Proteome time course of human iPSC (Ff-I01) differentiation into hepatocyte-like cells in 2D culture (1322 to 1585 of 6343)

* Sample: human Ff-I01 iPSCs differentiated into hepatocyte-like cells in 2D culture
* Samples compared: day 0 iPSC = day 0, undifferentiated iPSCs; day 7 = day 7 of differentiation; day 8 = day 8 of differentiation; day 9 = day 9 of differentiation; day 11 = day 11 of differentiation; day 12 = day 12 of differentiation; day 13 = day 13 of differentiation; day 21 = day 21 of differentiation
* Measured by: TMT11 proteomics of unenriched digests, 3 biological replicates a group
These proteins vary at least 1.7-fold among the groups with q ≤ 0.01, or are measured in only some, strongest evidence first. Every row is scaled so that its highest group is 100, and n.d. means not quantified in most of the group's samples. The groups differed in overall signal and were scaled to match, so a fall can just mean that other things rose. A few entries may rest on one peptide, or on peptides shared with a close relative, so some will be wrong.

gene name	protein	day 0 iPSC	day 7	day 8	day 9	day 11	day 12	day 13	day 21
FTL	Ferritin light chain	15	30	21	27	38	63	83	100
SIPA1L2	Signal-induced proliferation-associated 1-like protein 2	20	29	44	67	99	100	85	44
DHRS7B	Dehydrogenase/reductase SDR family member 7B	15	38	39	27	27	35	37	100
GOSR2	Golgi SNAP receptor complex member 2	17	44	40	40	39	45	57	100
DHCR24	Delta(24)-sterol reductase	11	45	51	36	39	59	57	100
EPCAM	Epithelial cell adhesion molecule	13	52	66	54	69	85	100	43
UBE2E2	Ubiquitin-conjugating enzyme E2 E2	100	24	20	21	22	16	14	9
FABP3	Fatty acid-binding protein, heart	100	14	14	12	13	13	18	35
DEPTOR	DEP domain-containing mTOR-interacting protein	17	17	20	32	78	88	93	100
TEX2	Testis-expressed protein 2	14	21	18	19	26	46	59	100
RBMS2	RNA-binding motif, single-stranded-interacting protein 2	17	21	27	32	78	92	100	38
GPT2	Alanine aminotransferase 2	17	17	26	25	44	45	55	100
ERMP1	Endoplasmic reticulum metallopeptidase 1	18	49	63	54	76	98	98	100
DTX3	Probable E3 ubiquitin-protein ligase DTX3	100	61	59	60	34	21	15	14
XPO1	Exportin-1	100	37	36	43	39	33	26	14
OS9	Protein OS-9	16	34	33	36	40	45	58	100
PTPN5	Tyrosine-protein phosphatase non-receptor type 5	10	54	73	100	93	71	51	11
ANXA6	Annexin	12	9	11	18	18	22	20	100
SALL1	Sal-like protein 1	55	100	89	99	40	30	28	15
ZNF608	Zinc finger protein 608	37	100	67	53	41	25	26	13
CTBP2	C-terminal-binding protein 2	100	32	33	39	40	28	20	12
PEX26	Peroxisome assembly protein 26	33	22	23	13	19	30	36	100
TRMT1	tRNA (guanine(26)-N(2))-dimethyltransferase	100	67	57	44	32	26	22	19
PKMYT1	Membrane-associated tyrosine- and threonine-specific cdc2-inhibitory kinase	87	100	96	84	44	28	22	17
TJP2	Tight junction protein 2	41	22	29	44	69	86	100	84
ILVBL	2-hydroxyacyl-CoA lyase 2	14	36	39	27	33	52	62	100
GRHPR	Glyoxylate reductase/hydroxypyruvate reductase	47	19	23	24	32	37	46	100
PALM2AKAP2	PALM2-AKAP2 fusion protein	22	18	18	16	21	39	71	100
TMUB1	Transmembrane and ubiquitin-like domain-containing protein 1	12	75	66	49	54	61	46	100
UBXN4	UBX domain-containing protein 4	15	39	43	42	57	84	97	100
SDK2	Protein sidekick-2	20	17	19	19	33	48	61	100
TRPV4	Transient receptor potential cation channel subfamily V member 4	12	34	31	31	36	70	100	49
GLUL	Glutamine synthetase	41	17	21	29	100	90	83	93
CROCC	Rootletin	100	71	68	65	51	49	46	16
DAG1	Dystroglycan 1	17	44	57	48	72	86	100	65
TRIQK	Triple QxxK/R motif-containing protein	11	49	58	48	53	80	100	91
WDR4	tRNA (guanine-N(7)-)-methyltransferase non-catalytic subunit WDR4	100	34	28	23	20	15	14	14
MEX3A	RNA-binding protein MEX3A	79	96	92	100	85	54	50	22
ADSS2	Adenylosuccinate synthetase isozyme 2	100	20	18	18	17	16	17	16
EPHA4	Ephrin type-A receptor 4	17	19	32	43	100	92	82	13
GTPBP1	GTP-binding protein 1	100	35	39	43	32	34	21	16
RCN3	Reticulocalbin-3	31	22	18	12	22	41	81	100
MT-ND1	NADH-ubiquinone oxidoreductase chain 1	99	100	94	97	52	61	55	9
RALB	Ras-related protein Ral-B	15	70	79	70	53	54	56	100
CBX3	Chromobox protein homolog 3	100	86	81	90	66	56	49	23
LRIF1	Ligand-dependent nuclear receptor-interacting factor 1	37	100	83	52	41	39	38	19
USP48	Ubiquitin carboxyl-terminal hydrolase 48	100	40	31	38	39	34	26	16
BBC3	Bcl-2-binding component 3, isoforms 1/2	28	100	91	71	33	19	23	20
RNASEH2B	Ribonuclease H2 subunit B	100	48	54	47	53	38	26	13
KLRG2	Killer cell lectin-like receptor subfamily G member 2	100	30	28	29	25	16	17	76
FRG1	Protein FRG1	50	100	83	75	57	44	42	23
EEA1	Early endosome antigen 1	20	38	37	41	42	50	60	100
PRKAR2A	cAMP-dependent protein kinase type II-alpha regulatory subunit	20	38	40	39	44	45	56	100
HMOX2	Heme oxygenase 2	14	43	50	34	33	43	51	100
NLE1	Notchless protein homolog 1	100	54	50	42	33	29	30	23
PIR	Pirin	100	28	34	30	21	24	23	12
DOCK4	Dedicator of cytokinesis protein 4	35	20	21	26	42	50	62	100
RHBDD2	Rhomboid domain-containing protein 2	16	84	100	82	77	71	64	65
ARHGAP31	Rho GTPase-activating protein 31	14	15	20	23	25	36	50	100
RPN1	Dolichyl-diphosphooligosaccharide--protein glycosyltransferase subunit 1	14	55	58	40	43	53	60	100
MCAM	Cell surface glycoprotein MUC18	26	100	96	65	29	19	18	21
SEMA6A	Semaphorin-6A	100	18	31	40	26	25	27	7
PPFIBP2	Liprin-beta-2	22	74	83	92	100	99	88	67
ATF7IP	Activating transcription factor 7-interacting protein 1	100	69	54	43	47	31	30	19
FARP1	FERM, RhoGEF and pleckstrin domain-containing protein 1	20	48	65	86	100	98	92	42
SUCO	SUN domain-containing ossification factor	18	86	92	77	97	76	75	100
GNAO1	Guanine nucleotide-binding protein G(o) subunit alpha	100	27	27	23	13	13	12	11
ZFP36	Tristetraprolin	15	42	37	45	62	78	84	100
SMARCC1	SWI/SNF complex subunit SMARCC1	94	100	94	87	78	56	52	21
ATL3	Atlastin-3	17	100	93	78	65	76	61	63
FCHO2	F-BAR domain only protein 2	42	21	24	36	48	61	75	100
COPG1	Coatomer subunit gamma-1	19	22	24	30	39	47	55	100
E2F3	Transcription factor E2F3	30	100	82	72	65	61	49	18
NIT2	Omega-amidase NIT2	33	18	24	24	27	35	38	100
HIRIP3	HIRA-interacting protein 3	100	31	29	25	25	17	18	23
ARID2	AT-rich interactive domain-containing protein 2	100	87	90	99	81	59	53	21
EHMT1	Histone-lysine N-methyltransferase EHMT1	100	85	75	68	63	48	44	19
FDX1	Adrenodoxin, mitochondrial	15	35	40	35	41	53	70	100
SETD7	Histone-lysine N-methyltransferase SETD7	9	29	30	30	29	33	39	100
HSPH1	Heat shock protein 105 kDa	100	59	56	43	26	21	17	29
RAN	GTP-binding nuclear protein Ran	100	49	43	45	30	28	22	17
LRIG1	Leucine-rich repeats and immunoglobulin-like domains protein 1	100	12	11	9	10	14	20	9
PLOD3	Multifunctional procollagen lysine hydroxylase and glycosyltransferase LH3	19	50	57	54	64	76	100	87
FNDC3B	Fibronectin type III domain-containing protein 3B	17	58	60	44	67	91	100	97
ABCB10	ATP-binding cassette sub-family B member 10, mitochondrial	15	35	34	27	46	57	78	100
IQGAP3	Ras GTPase-activating-like protein IQGAP3	100	60	62	84	68	46	31	19
TTF2	Transcription termination factor 2	100	23	26	30	24	22	22	21
XYLB	Xylulose kinase	13	13	14	16	15	22	25	100
PLPP6	Polyisoprenoid diphosphate/phosphate phosphohydrolase PLPP6	14	32	26	23	29	48	68	100
TUBA1B	Tubulin alpha-1B chain	100	44	48	53	48	38	26	14
LSM4	U6 snRNA-associated Sm-like protein LSm4	91	100	100	92	65	59	44	24
FGFR1	Fibroblast growth factor receptor 1	76	51	68	100	99	51	55	10
IFT70A	Intraflagellar transport protein 70A	100	54	63	68	53	47	43	18
IPO9	Importin-9	100	23	24	27	26	24	25	16
ACTC1	Actin, alpha cardiac muscle 1	68	100	80	67	33	33	28	10
ADD3	Gamma-adducin	24	50	61	74	100	96	97	47
SLC1A1	Excitatory amino acid transporter 3	17	32	32	40	74	98	100	43
STK4	Serine/threonine-protein kinase 4	100	29	27	29	24	24	18	18
SCAP	Sterol regulatory element-binding protein cleavage-activating protein	15	30	36	32	50	66	83	100
SPC24	Kinetochore protein Spc24	100	29	30	35	24	12	10	7
CARM1	Histone-arginine methyltransferase CARM1	100	43	42	40	37	31	25	17
FKBP1B	Peptidyl-prolyl cis-trans isomerase FKBP1B	100	17	18	22	17	15	14	29
EFCAB14	EF-hand calcium-binding domain-containing protein 14	15	83	100	60	47	47	61	41
MAT2B	Methionine adenosyltransferase 2 subunit beta	100	49	48	49	34	29	23	18
PAX6	Paired box protein Pax-6	14	69	100	89	21	18	17	16
KIF1A	Kinesin-like protein KIF1A	100	47	51	46	30	28	26	23
RERE	Arginine-glutamic acid dipeptide repeats protein	72	100	96	81	67	43	38	25
NSD1	Histone-lysine N-methyltransferase, H3 lysine-36 specific	71	100	85	76	69	50	44	18
DIAPH1	Protein diaphanous homolog 1	33	18	19	26	35	52	51	100
SPNS1	Protein spinster homolog 1	19	63	76	70	83	84	98	100
MANEA	Glycoprotein endo-alpha-1,2-mannosidase	17	100	95	66	44	42	41	39
TRIM25	E3 ubiquitin/ISG15 ligase TRIM25	25	15	21	31	44	41	34	100
FBXO30	F-box only protein 30	100	54	52	52	39	30	31	17
LRPAP1	Alpha-2-macroglobulin receptor-associated protein	19	36	40	42	62	86	100	93
AIFM1	Apoptosis-inducing factor 1, mitochondrial	19	26	25	23	29	39	55	100
WDR12	Ribosome biogenesis protein WDR12	100	65	51	46	40	36	37	25
ADCY6	Adenylate cyclase type 6	15	37	42	42	58	72	100	68
GALNT2	Polypeptide N-acetylgalactosaminyltransferase 2	23	20	23	18	26	42	57	100
LMBR1	Limb region 1 protein homolog	17	83	79	82	93	100	80	42
RRP9	U3 small nucleolar RNA-interacting protein 2	29	100	70	53	37	39	32	19
CSRP2	Cysteine and glycine-rich protein 2	100	27	35	45	42	29	27	15
NUDT9	ADP-ribose pyrophosphatase, mitochondrial	41	32	29	25	32	39	47	100
OXR1	Oxidation resistance protein 1	51	18	24	28	41	42	51	100
ACAD10	Acyl-CoA dehydrogenase family member 10	32	14	15	16	29	32	51	100
BTN2A1	Butyrophilin subfamily 2 member A1	11	44	38	35	30	43	45	100
PDP1	[Pyruvate dehydrogenase [acetyl-transferring]]-phosphatase 1, mitochondrial	19	27	26	22	23	27	35	100
DAGLA	Diacylglycerol lipase-alpha	14	14	15	19	30	46	65	100
MAT2A	S-adenosylmethionine synthase isoform type-2	100	35	35	34	26	23	19	17
RDH10	Retinol dehydrogenase 10	13	28	35	29	31	48	64	100
CAVIN1	Caveolae-associated protein 1	100	35	25	18	15	11	12	89
GALNT10	Polypeptide N-acetylgalactosaminyltransferase 10	16	86	100	75	63	67	53	56
COL1A1	Collagen alpha-1(I) chain	10	11	11	6	14	65	100	65
MYO1C	Unconventional myosin-Ic	18	30	34	30	27	31	37	100
OAT	Ornithine aminotransferase, mitochondrial	16	27	30	24	30	59	83	100
CELF1	CUGBP Elav-like family member 1	57	97	100	76	60	54	45	20
ENDOG	Endonuclease G, mitochondrial	15	40	41	36	32	37	51	100
CKS1B	Cyclin-dependent kinases regulatory subunit	100	30	31	39	23	16	14	12
DNAJC13	DnaJ homolog subfamily C member 13	42	27	35	44	60	75	67	100
TMEM33	Transmembrane protein 33	17	54	50	42	29	34	28	100
ANTKMT	Adenine nucleotide translocase lysine N-methyltransferase	12	10	11	14	24	17	29	100
WRN	Bifunctional 3'-5' exonuclease/ATP-dependent helicase WRN	100	51	47	51	41	34	25	16
EOMES	Eomesodermin homolog	9	100	68	27	18	10	9	9
OSTC	Oligosaccharyltransferase complex subunit OSTC	55	99	100	75	32	41	21	6
PROSER1	Proline and serine-rich protein 1	100	56	64	64	47	35	29	20
ZNF813	Zinc finger protein 813	26	84	100	94	69	45	40	21
CELF2	CUGBP Elav-like family member 2	26	100	82	65	36	28	25	24
NTPCR	Cancer-related nucleoside-triphosphatase	100	46	47	44	36	32	26	23
POU2F1	POU domain, class 2, transcription factor 1	100	56	62	53	52	36	28	19
PDLIM5	PDZ and LIM domain protein 5	24	23	18	15	12	17	23	100
FAF2	FAS-associated factor 2	15	59	61	43	42	54	58	100
PDLIM1	PDZ and LIM domain protein 1	15	100	70	71	36	30	26	48
KIT	Mast/stem cell growth factor receptor Kit	20	85	79	100	82	64	58	18
GOLGA3	Golgin subfamily A member 3	21	37	42	34	51	69	82	100
RAB3IL1	Guanine nucleotide exchange factor for Rab-3A	17	23	32	44	80	89	100	56
PRRC1	Protein PRRC1	23	22	27	25	38	46	56	100
KIF20A	Kinesin-like protein KIF20A	100	44	42	66	34	22	14	13
SMIM7	Small integral membrane protein 7	14	20	23	25	33	40	51	100
UNC93B1	Protein unc-93 homolog B1	15	92	100	72	41	49	49	92
PREB	Guanine nucleotide-exchange factor SEC12	13	50	58	41	45	62	63	100
ATXN10	Ataxin-10	100	38	34	36	30	30	25	16
BMPR2	Bone morphogenetic protein receptor type-2	13	37	35	42	53	60	68	100
CFDP1	Craniofacial development protein 1	100	28	23	25	33	26	27	10
TGIF1	Homeobox protein TGIF1	100	76	55	55	42	30	25	19
LARS1	Leucine--tRNA ligase, cytoplasmic	100	51	53	51	43	35	25	24
ECD	Protein ecdysoneless homolog	100	39	37	35	25	23	20	23
NPM3	Nucleoplasmin-3	93	100	75	63	53	45	49	23
SGPL1	Sphingosine-1-phosphate lyase 1	16	87	100	79	75	86	67	40
C8orf82	UPF0598 protein C8orf82	17	27	27	24	32	36	48	100
PIAS1	E3 SUMO-protein ligase PIAS1	100	80	92	85	75	48	41	23
SYNM	Synemin	20	100	54	34	21	27	35	24
CIDEB	Lipid transferase CIDEB	12	11	9	10	19	27	26	100
NAXD	ATP-dependent (S)-NAD(P)H-hydrate dehydratase	21	25	30	30	32	36	41	100
MAN2B2	Alpha-mannosidase	13	17	23	31	44	48	67	100
SPC25	Kinetochore protein Spc25	100	42	44	50	39	28	25	12
CALD1	Caldesmon	22	20	24	39	74	72	100	86
MAVS	Mitochondrial antiviral-signaling protein	19	57	67	62	64	77	89	100
F3	Tissue factor	8	59	55	32	56	69	82	100
SUMF2	Sulfatase-modifying factor 2	17	51	59	45	40	36	42	100
MBOAT7	Membrane-bound acylglycerophosphatidylinositol O-acyltransferase MBOAT7	16	76	100	80	51	53	32	15
SDF2L1	Stromal cell-derived factor 2-like protein 1	15	44	27	25	25	27	45	100
GEMIN5	Gem-associated protein 5	100	58	52	43	41	36	29	21
ALG13	UDP-N-acetylglucosamine transferase subunit ALG13	16	41	44	34	38	44	55	100
UCC1	Mammalian ependymin-related protein 1	10	11	10	12	14	15	26	100
VRK1	Serine/threonine-protein kinase VRK1	100	51	55	65	58	45	29	20
HTATIP2	Protein HTATIP2	21	32	35	32	34	38	46	100
SPTBN2	Spectrin beta chain, non-erythrocytic 2	17	18	24	34	63	66	100	28
CHST3	Carbohydrate sulfotransferase 3	11	92	100	81	53	44	44	40
LAMP1	Lysosome-associated membrane glycoprotein 1	17	30	34	46	61	61	84	100
SLC33A1	Acetyl-coenzyme A transporter 1	16	43	40	31	33	44	44	100
GMEB2	Glucocorticoid modulatory element-binding protein 2	100	86	59	59	57	47	45	23
ANGPT1	Angiopoietin-1	6	32	45	72	88	98	100	27
DNMT3A	DNA (cytosine-5)-methyltransferase 3A	100	86	68	76	77	57	52	20
FRS2	Fibroblast growth factor receptor substrate 2	21	72	74	75	77	95	100	44
RENBP	N-acylglucosamine 2-epimerase	22	33	31	30	15	11	8	100
CDK4	Cyclin-dependent kinase 4	100	35	31	39	31	25	20	16
TBPL1	TATA box-binding protein-like 1	100	60	69	60	39	31	22	11
SCARF2	Scavenger receptor class F member 2	17	68	69	72	69	87	100	71
SLC23A2	Solute carrier family 23 member 2	17	24	20	30	64	95	100	36
FKBP4	Peptidyl-prolyl cis-trans isomerase FKBP4	100	36	31	35	31	34	29	13
MEST	Mesoderm-specific transcript homolog protein	18	100	98	60	41	38	29	26
NAP1L1	Nucleosome assembly protein 1-like 1	100	33	39	35	30	31	25	18
INCENP	Inner centromere protein	100	46	52	83	28	23	14	6
ARID3B	AT-rich interactive domain-containing protein 3B	93	93	100	85	65	46	42	28
AKR1C3	Aldo-keto reductase family 1 member C3	29	12	14	19	26	41	24	100
PDXDC1	Pyridoxal-dependent decarboxylase domain-containing protein 1	16	17	24	22	28	40	50	100
REEP2	Receptor expression-enhancing protein	37	73	100	70	28	22	16	16
C2CD2	C2 domain-containing protein 2	14	73	100	71	78	89	78	60
CCDC88A	Girdin	100	22	25	26	32	41	46	20
MTARC1	Mitochondrial amidoxime-reducing component 1	26	21	26	40	73	79	100	72
RAB34	Ras-related protein Rab-34, isoform NARR	100	83	64	33	28	26	25	11
DPYSL3	Dihydropyrimidinase-related protein 3	100	14	16	22	22	27	29	30
CPEB4	Cytoplasmic polyadenylation element-binding protein 4	22	32	33	31	34	40	50	100
UCK2	Uridine-cytidine kinase 2	100	59	50	51	33	21	19	19
CRELD2	Protein disulfide isomerase CRELD2	21	66	56	45	55	65	100	90
CALR	Calreticulin	19	37	37	33	48	58	72	100
TMEM132A	Transmembrane protein 132A	22	44	59	85	100	68	70	16
MFSD8	Major facilitator superfamily domain-containing protein 8	13	26	25	28	32	40	71	100
ERRFI1	ERBB receptor feedback inhibitor 1	14	24	24	45	83	89	100	59
HAT1	Histone acetyltransferase type B catalytic subunit	100	59	55	50	31	23	20	14
FAM219B	Protein FAM219B	51	17	19	24	38	60	66	100
NCAPG2	Condensin-2 complex subunit G2	100	45	44	41	25	19	15	15
IPO7	Importin-7	100	44	37	38	30	27	21	15
D2HGDH	D-2-hydroxyglutarate dehydrogenase, mitochondrial	18	28	27	24	29	34	42	100
NOTCH2	Notch homolog 2 N-terminal-like protein	18	100	89	67	54	49	51	45
RNF13	E3 ubiquitin-protein ligase RNF13	12	16	13	15	18	24	30	100
JUP	Junction plakoglobin	19	63	70	77	75	77	83	100
ANO6	Anoctamin-6	18	34	48	54	55	72	78	100
ST3GAL1	CMP-N-acetylneuraminate-beta-galactosamide-alpha-2,3-sialyltransferase 1	15	23	32	44	100	74	88	52
FAM171A2	Protein FAM171A2	40	83	92	100	68	47	44	19
CDC25C	M-phase inducer phosphatase 3	100	35	33	43	29	22	20	12
DHX40	Probable ATP-dependent RNA helicase DHX40	97	100	80	95	62	48	35	14
ECI1	Enoyl-CoA delta isomerase 1, mitochondrial	19	42	49	45	61	74	89	100
TERF2IP	Telomeric repeat-binding factor 2-interacting protein 1	65	100	80	72	52	41	44	25
PNO1	RNA-binding protein PNO1	100	62	61	49	47	46	37	17
CENPO	Centromere protein O	100	62	64	67	57	44	23	8
PPT2	Lysosomal thioesterase PPT2	16	36	49	61	77	78	100	59
TNPO3	Transportin-3	100	41	36	38	33	27	23	16
SEC14L1	SEC14-like protein 1	22	21	21	23	34	42	57	100
LHX1	LIM/homeobox protein Lhx1	22	100	59	34	20	18	17	12
PKNOX1	Homeobox protein PKNOX1	100	82	61	74	62	44	38	21
ACP2	Lysosomal acid phosphatase	15	39	38	56	67	71	84	100
KIAA2013	Uncharacterized protein KIAA2013	18	48	55	46	59	85	97	100
LMNB1	Lamin-B1	34	100	80	69	58	46	44	17
PRMT3	Protein arginine N-methyltransferase 3	100	32	31	32	30	28	25	22
BPHL	Serine hydrolase BPHL	17	21	24	30	38	52	76	100
TOLLIP	Toll-interacting protein	24	33	40	48	57	68	92	100
CHCHD7	Coiled-coil-helix-coiled-coil-helix domain-containing protein 7	15	14	18	22	25	38	60	100
NOPCHAP1	NOP protein chaperone 1	100	26	17	20	17	13	13	17
FKBP2	Peptidyl-prolyl cis-trans isomerase FKBP2	17	42	37	26	28	29	41	100
YIPF3	Protein YIPF3	21	31	36	29	34	48	62	100
ZAP70	Tyrosine-protein kinase ZAP-70	5	100	73	44	29	31	20	18
SLC25A24	Mitochondrial adenyl nucleotide antiporter SLC25A24	22	91	99	97	100	90	88	92
XXYLT1	Xyloside xylosyltransferase 1	38	100	87	78	69	66	53	18
GOLGA5	Golgin subfamily A member 5	18	31	35	26	33	57	70	100
KDM3B	Lysine-specific demethylase 3B	100	57	56	52	48	35	33	22
WFS1	Wolframin	18	30	30	28	37	61	69	100
CASP7	Caspase-7	22	15	11	13	10	13	16	100
SLC7A6	Y+L amino acid transporter 2	16	16	24	24	50	58	81	100
PRC1	Protein regulator of cytokinesis 1	90	100	85	92	60	42	38	23
ELL2	RNA polymerase II elongation factor ELL2	19	18	19	22	51	83	86	100
TTLL12	Tubulin--tyrosine ligase-like protein 12	100	32	30	31	26	23	19	18
RBKS	Ribokinase	39	13	21	21	41	48	63	100
CDC42EP1	Cdc42 effector protein 1	20	32	24	21	17	20	25	100
ZNF706	Zinc finger protein 706	100	61	53	55	53	58	36	11